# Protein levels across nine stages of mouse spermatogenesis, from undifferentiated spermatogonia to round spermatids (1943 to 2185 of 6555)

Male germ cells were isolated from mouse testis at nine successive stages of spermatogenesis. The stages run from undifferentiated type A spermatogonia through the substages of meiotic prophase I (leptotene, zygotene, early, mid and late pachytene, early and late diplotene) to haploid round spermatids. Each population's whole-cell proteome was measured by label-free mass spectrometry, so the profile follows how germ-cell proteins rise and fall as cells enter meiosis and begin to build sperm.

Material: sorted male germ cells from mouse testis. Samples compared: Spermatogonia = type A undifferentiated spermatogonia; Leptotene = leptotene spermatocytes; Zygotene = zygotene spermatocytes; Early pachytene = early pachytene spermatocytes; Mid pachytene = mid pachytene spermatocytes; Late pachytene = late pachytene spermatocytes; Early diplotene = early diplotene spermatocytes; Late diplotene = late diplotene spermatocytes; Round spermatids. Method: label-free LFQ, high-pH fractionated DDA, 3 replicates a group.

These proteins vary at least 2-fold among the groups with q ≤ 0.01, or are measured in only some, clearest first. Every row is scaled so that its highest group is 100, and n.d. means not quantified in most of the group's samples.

gene	Spermatogonia	Leptotene	Zygotene	Early pachytene	Mid pachytene	Late pachytene	Early diplotene	Late diplotene	Round spermatids
Copg1	100	86	68	53	34	29	22	25	41
Alg11	26	10	16	38	58	88	94	100	75
Nasp	25	48	38	33	36	52	68	96	100
Degs1	47	9	35	86	100	72	54	68	52
Scpep1	100	46	28	18	15	17	23	4	5
Dmac1	9	9	17	25	39	69	100	74	32
Cdc20	22	16	21	33	52	55	62	100	30
Znf346	26	43	16	25	24	75	87	100	71
Stoml2	100	67	50	48	41	34	19	21	16
Dmac2l	17	30	55	61	75	93	99	95	100
Cpeb4	n.d.	n.d.	5	5	18	41	48	71	100
Ext2	4	20	39	100	7	n.d.	n.d.	n.d.	3
Bbs9	13	24	21	37	100	94	78	84	84
Lrba	62	100	92	75	46	34	32	21	30
Cyb5b	19	28	42	61	53	71	91	100	80
Alad	76	100	37	43	39	25	22	21	27
Ctps1	61	100	58	51	40	32	36	21	29
Ripk2	11	100	83	58	22	18	15	10	14
Gatm	100	6	2	2	n.d.	1	9	n.d.	5
Smc6	22	30	32	35	53	59	73	100	81
Dnajc12	14	38	32	48	65	78	79	100	80
Fdxr	100	29	40	34	19	15	17	21	26
Tomm70	24	37	46	53	68	69	77	100	70
Anln	29	26	40	54	94	100	75	74	43
H6pd	100	19	24	20	n.d.	1	n.d.	n.d.	2
Emg1	100	62	57	50	28	28	14	11	11
Tgm2	100	21	13	17	5	2	n.d.	4	12
Mccc2	100	9	8	12	4	15	15	n.d.	5
Flcn	29	24	12	20	73	89	100	71	43
Apaf1	46	100	58	48	28	27	7	11	13
Rnf31	25	100	33	21	9	4	3	<1	4
Cog8	18	32	28	34	59	66	82	100	97
Hmbs	71	100	76	50	37	21	27	23	32
Kat6a	100	21	49	86	26	21	7	6	7
Zfp36l2	100	28	2	7	n.d.	n.d.	n.d.	n.d.	n.d.
Chd1	35	13	25	52	73	85	100	73	43
Znf771	23	11	24	100	93	68	36	23	36
Ubr3	25	100	50	39	21	18	11	19	24
Pebp1	35	42	22	32	68	75	69	90	100
Acadl	100	80	80	77	39	27	24	23	34
Hpcal1	100	14	27	24	15	6	5	7	9
Mbnl1	85	100	29	9	11	4	9	4	14
Kif7	23	100	12	9	4	4	18	6	5
Ddx51	100	88	48	34	18	15	11	11	16
Acaca	89	77	100	79	51	40	32	26	37
Vav2	100	77	35	27	11	8	11	5	4
Psmb10	100	22	13	15	5	n.d.	n.d.	n.d.	n.d.
Thnsl1	37	18	31	43	43	53	60	78	100
Hycc1	12	26	40	32	34	45	78	100	40
Rimbp3	5	7	4	6	5	25	64	72	100
Rps6ka5	18	43	78	70	100	97	95	93	91
Dmrtb1	14	66	7	17	19	24	54	88	100
Capza1	54	31	21	39	100	79	60	75	90
Pcyt1a	22	39	48	47	68	79	100	92	82
Myh11	73	100	56	37	17	8	9	12	37
Pola1	100	18	18	9	3	3	10	6	5
Enpp4	29	12	34	45	47	63	99	100	99
Cdc42bpb	100	35	15	18	18	21	9	7	10
Hmmr	25	49	100	92	59	57	57	100	34
Nae1	26	25	30	36	71	92	91	100	90
Ado	100	40	30	22	31	54	95	77	95
Pdxk	100	100	56	48	33	7	24	22	29
Msmo1	100	13	4	4	2	n.d.	n.d.	n.d.	n.d.
Cdk1	50	23	25	63	100	87	87	97	45
Phka1	14	100	27	14	13	6	5	6	9
Stag1	100	72	43	32	26	25	26	26	21
Slc39a6	4	8	17	19	68	100	99	53	37
Ezh2	81	100	69	45	74	40	16	9	18
Atic	100	74	58	44	40	30	25	25	34
Nacc1	100	14	17	16	7	8	6	n.d.	6
Uaca	48	100	31	20	9	7	2	n.d.	26
Hsf2bp	12	20	100	69	35	46	41	28	36
Rprd1a	21	54	62	52	78	100	80	78	58
Gamt	100	90	78	56	32	17	22	13	51
Wrap73	14	18	23	23	53	100	78	62	55
Madd	18	89	100	69	48	52	46	37	44
Vps26a	22	53	59	60	86	79	72	77	100
Anapc4	100	69	71	68	43	36	20	18	23
Entpd5	19	65	100	74	41	17	21	32	67
Eapp	25	15	26	35	73	80	68	100	100
Chd5	16	36	35	35	20	n.d.	5	12	100
Dnajc7	29	34	27	31	58	77	85	100	86
Ghitm	86	89	100	87	32	17	10	n.d.	20
Chd1l	48	50	34	26	53	90	100	93	86
Nthl1	70	100	9	21	24	32	37	29	23
Chd6	100	32	31	38	5	5	n.d.	7	5
Tecr	100	74	74	66	24	22	28	19	24
Mphosph10	100	77	64	63	49	32	29	14	15
Rpl10l	34	14	13	34	47	84	95	100	100
Ppp1r12a	50	100	61	53	47	39	27	18	30
Hadh	100	46	32	32	11	10	18	13	26
Rnh1	100	22	20	18	29	30	23	25	34
Immp2l	13	11	21	23	61	85	98	100	80
Hectd2	7	26	69	100	71	42	24	32	22
Dab2	100	n.d.	n.d.	n.d.	<1	n.d.	n.d.	n.d.	n.d.
Scai	19	89	75	87	100	76	67	65	66
Spice1	25	35	33	34	70	100	92	93	60
Gga2	100	19	8	8	5	25	42	30	42
Uchl3/Uchl4	21	45	35	41	48	63	78	89	100
Pno1	87	91	100	65	56	38	26	9	25
Lpgat1	12	26	25	22	14	24	46	100	93
Sumo1	18	30	48	70	100	87	67	44	43
Cyfip1	100	43	35	30	18	16	13	10	13
Smpd2	100	30	57	43	25	24	18	19	24
Cpd	12	88	80	100	57	78	67	77	89
Aspscr1	29	25	22	21	35	58	78	84	100
Vma22	17	49	83	100	78	78	60	50	34
Ybx1	54	20	25	44	100	90	81	62	60
Ccdc50	100	n.d.	53	63	25	14	7	8	23
Stam	46	100	91	75	53	34	30	20	35
Capn1	100	2	4	2	n.d.	n.d.	6	n.d.	4
Cmc1	47	100	76	57	20	19	13	9	10
Crlf3	100	57	64	55	35	20	21	14	23
S100pbp	48	76	100	65	31	19	10	9	22
Tgfbr1	10	90	93	100	59	23	20	16	14
Lmbrd2	18	48	100	75	27	20	22	13	17
Hmgcs2	100	71	42	45	26	6	10	12	50
Hsd3b1	100	5	2	3	3	24	8	6	5
Thnsl2	100	11	5	7	29	42	30	33	40
Ivns1abp	100	34	32	24	23	23	23	13	18
Gab2	12	18	56	40	87	100	92	54	61
Mapk3	100	67	42	28	20	21	36	40	71
R3hcc1	31	27	19	12	23	30	22	23	100
Gnl3	100	72	50	43	35	32	17	14	23
Dgcr8	87	49	8	45	81	100	95	94	73
Ncapd2	100	56	49	46	47	33	24	32	39
Trappc4	20	35	41	53	68	79	100	86	71
Ell	59	100	38	37	42	13	18	11	13
Acy3	100	1	1	<1	n.d.	n.d.	<1	<1	n.d.
Ormdl3	100	48	15	12	4	n.d.	n.d.	n.d.	19
Oxct1	48	81	100	70	37	27	25	29	26
Helz	100	18	6	6	3	11	11	6	5
Atp5mj	16	60	100	10	2	5	89	2	2
Strn	76	100	95	64	27	24	23	25	26
Usp9x	64	48	100	77	50	36	26	25	38
Erlin1	19	37	66	79	46	64	83	100	99
Abcf2	100	81	86	57	42	31	32	26	38
Pak2	46	100	36	20	22	20	21	25	39
Rbm26	23	41	48	53	73	85	90	96	100
Rabl2	19	18	16	43	100	91	100	63	55
Minpp1	100	44	73	49	41	17	9	23	28
Prm3	n.d.	n.d.	12	3	n.d.	n.d.	n.d.	n.d.	100
Pir	100	28	21	16	n.d.	n.d.	n.d.	n.d.	4
Irgq	100	15	5	6	n.d.	n.d.	n.d.	12	14
Acot7	22	44	29	40	90	81	76	76	100
Agps	36	63	97	100	47	21	20	23	25
Dgat1	17	34	79	73	100	96	91	85	46
Scamp2	64	36	49	57	32	16	23	42	100
Atp2b4	28	22	36	19	46	76	78	100	88
Cdk20	16	15	11	12	74	90	100	82	61
Katnal2	9	n.d.	13	47	51	53	79	100	93
Gpr108	100	5	5	12	13	25	24	35	44
Mpdu1	35	10	24	15	35	57	95	100	63
Mea1	4	15	10	18	46	50	17	81	100
Kctd12	100	5	4	6	n.d.	n.d.	n.d.	n.d.	n.d.
Galns	65	20	100	68	27	7	10	13	n.d.
Anxa3	100	16	11	4	2	n.d.	47	27	3
Cntln	n.d.	7	5	9	28	100	33	34	14
Spen	32	18	21	41	42	49	46	40	100
Nub1	100	41	32	33	29	22	18	21	51
Tle4	100	64	60	29	12	24	12	n.d.	14
Pdzd8	100	12	65	52	6	6	4	5	40
Abcd3	64	100	99	83	39	23	20	27	31
Pgam2	52	22	18	13	17	29	65	84	100
Tbl1xr1	71	28	13	31	72	80	90	78	100
Asap1	100	74	58	39	19	22	19	27	55
P4ha1	99	28	64	100	55	16	n.d.	n.d.	6
Prkrip1	22	65	100	61	24	23	15	25	18
Men1	45	100	30	18	2	3	n.d.	n.d.	11
Nqo2	100	17	26	24	8	4	n.d.	n.d.	6
Fsaf1	96	100	99	69	44	36	24	15	23
Hspb9	n.d.	4	n.d.	n.d.	n.d.	56	79	98	100
Fkbp8	28	25	36	43	56	87	96	100	67
Hnrnpm	31	37	28	36	63	74	91	100	92
Zfp62	100	8	20	26	31	26	39	32	42
Nlrp12	17	20	30	46	62	96	100	n.d.	100
Adh5	100	82	59	54	43	33	25	25	35
Allc	2	n.d.	8	5	n.d.	n.d.	n.d.	n.d.	100
Uhrf1	100	34	21	34	34	45	45	41	28
Glcci1	11	8	12	26	82	100	35	32	30
Sh3pxd2a	57	6	2	4	n.d.	n.d.	100	13	n.d.
Spindoc	20	51	100	81	31	15	6	6	14
Fgd6	55	100	84	33	19	20	21	10	13
Tubb3	52	56	94	100	32	13	28	24	58
Cdkn2aipnl	100	23	6	10	11	5	5	5	5
Clspn	43	100	7	9	12	2	10	11	9
Arhgef1	100	28	26	26	31	26	21	20	23
Znfx1	100	45	36	2	6	12	5	4	18
Prkag2	47	50	35	28	17	25	57	100	97
Maoa	36	19	100	100	41	28	25	34	27
Pou5f2	n.d.	n.d.	n.d.	n.d.	n.d.	9	42	100	13
Nucb2	100	15	22	35	44	44	44	46	42
Cntrl	21	100	80	57	58	70	66	74	43
Naa25	23	28	36	57	81	86	90	79	100
Nvl	83	86	100	72	46	43	35	29	24
Ankrd44	23	90	100	60	24	n.d.	7	13	20
Faah	21	20	23	19	24	34	49	100	72
Sri	100	25	12	10	4	4	4	3	3
Trappc1	17	44	45	55	82	100	95	92	95
Agpat5	12	28	100	52	16	17	15	11	12
Slc25a25	13	37	100	38	17	21	15	11	24
Pfdn5	53	100	73	64	43	33	29	23	33
Akap1	100	24	20	21	6	n.d.	n.d.	n.d.	11
Pdia4	27	48	100	89	43	37	35	37	40
Hars2	22	18	33	69	81	100	100	86	46
Mon2	23	42	59	67	100	92	93	71	78
Etv6	100	28	2	3	n.d.	n.d.	n.d.	n.d.	n.d.
Ezr	67	100	61	43	21	25	20	23	27
Phc2	100	63	23	20	15	20	17	12	13
Cog2	22	29	38	34	74	79	85	100	78
Ctbs	28	36	100	97	36	32	23	15	18
Stxbp1	27	80	95	79	100	72	52	39	45
Rab22a	18	49	100	88	41	35	34	40	37
Brca1	81	93	100	62	19	24	24	13	18
Traf2	17	16	35	40	100	95	81	60	41
Usp54	27	17	24	100	45	18	9	n.d.	5
Trappc6b	19	38	56	61	65	90	100	83	65
Sec11c	3	11	100	12	4	7	8	8	14
Fxr1	26	37	43	49	71	69	76	77	100
Akr1b7	100	40	33	42	n.d.	5	9	6	9
Slc25a32	18	32	100	99	47	35	52	46	34
Mmachc	7	15	7	24	100	37	57	18	15
Epb41l3	65	94	68	100	29	13	16	9	15
Icmt	6	17	17	19	44	100	99	85	89
Ddx39a	23	26	26	31	53	100	77	69	60
Rmnd5b	12	24	n.d.	29	39	86	87	100	78
Nsf	28	100	93	67	43	33	32	31	35
Glg1	92	100	97	56	44	42	30	28	30
Tars3	17	68	100	76	44	26	22	11	29
Stk35	28	4	6	12	13	47	55	100	56
Selenos	16	28	56	70	82	76	67	92	100
Nudt5	100	90	66	48	34	24	24	20	22
Ubn2	100	43	27	24	26	3	11	9	10
Pycr3	97	100	43	44	38	24	44	13	26
Trip10	100	84	51	47	54	26	14	9	20
Rbm34	100	67	67	31	16	10	21	13	20
Slain2	31	25	31	35	52	86	100	95	94
Nck1	33	26	28	33	50	62	65	100	82
Ergic3	18	57	77	77	48	49	60	89	100
Tpmt	100	38	28	17	8	9	7	6	8
Fmn1	3	48	29	62	n.d.	19	44	100	35
Anapc5	100	55	67	63	35	24	23	17	23
Ttc39b	10	57	54	46	49	90	88	100	93